Serum ceramides, sphingomyelins and phosphatidylcholines in C57BL/6 mice after nine months of high-fat diet and/or deoxycholic acid

Male C57BL/6 mice were kept for nine months on standard chow or on a high-fat diet, each with plain drinking water or with deoxycholic acid (DCA) added. DCA is a secondary bile acid made by gut bacteria, and here it mimics bile reflux. The high-fat diet gets 43% of its energy from fat, mostly lard and soybean oil, while the chow gets 12% from fish meal, vegetable and canola oil. Serum lipids were measured by targeted HILIC LC-MS/MS.

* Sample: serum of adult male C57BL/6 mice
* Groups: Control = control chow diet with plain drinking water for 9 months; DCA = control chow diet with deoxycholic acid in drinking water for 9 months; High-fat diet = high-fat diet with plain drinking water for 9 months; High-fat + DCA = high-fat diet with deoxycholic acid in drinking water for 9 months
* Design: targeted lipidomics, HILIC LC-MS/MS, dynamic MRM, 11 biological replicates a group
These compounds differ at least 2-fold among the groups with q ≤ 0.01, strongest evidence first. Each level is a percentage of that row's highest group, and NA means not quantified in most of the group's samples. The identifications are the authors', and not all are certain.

compound	Control	DCA	High-fat diet	High-fat + DCA
Cer 18:1;O2/20:0	14	7	100	34
Cer 18:1;O2/18:0	11	7	100	44
SM 18:1;O2/22:4	23	9	100	59
Cer 18:2;O2/20:0	25	13	100	49
SM 18:1;O2/22:5	25	12	100	55
SM 18:1;O2/20:0	43	20	100	56
SM 18:0;O2/20:0	42	22	100	57
Cer 18:1;O2/20:2	27	18	100	60
SM 18:1;O2/18:1	50	26	100	74
Cer 18:1;O2/22:0	34	21	100	53
Cer 18:0;O2/20:0	26	25	100	70
Cer 18:1;O2/16:0	22	24	100	79
SM 18:1;O2/22:3	51	23	100	68
SM 18:1;O2/20:1	56	24	100	61
SM 18:1;O2/20:2	43	21	100	73
Cer 18:1;O2/20:1	28	22	100	59
Cer 18:0;O2/18:0	23	32	100	88
SM 18:1;O2/18:0	44	28	100	64
Cer 18:1;O2/22:3	33	28	100	61
SM 18:1;O2/16:2	30	19	100	53
SM 18:0;O2/18:0	41	29	100	66
Cer 18:1;O2/22:6	30	28	100	77
SM 18:1;O2/18:2	53	28	100	69
Cer 18:1;O2/18:1	28	29	100	70
Cer 18:0;O2/22:0	38	27	100	67
PC 36:6	55	100	26	45
PC 36:5	87	100	33	55
Cer 18:1;O2/26:0	29	33	100	44
Cer 18:0;O2/16:0	28	28	100	89
PC 40:2	98	100	36	47
Cer 18:1;O2/24:2	45	100	80	83
PC 40:3	100	79	50	50
Cer 18:2;O2/24:2	50	100	61	62

Many ceramides and sphingomyelins, including Cer 18:1;O2/20:0 and 18:0, peak in the high-fat group on plain water. The high-fat plus DCA group usually sits between that group and the chow groups. Highly polyunsaturated phosphatidylcholines such as PC 36:5 and 36:6 run higher on chow, which fits the fish-meal fat in that diet.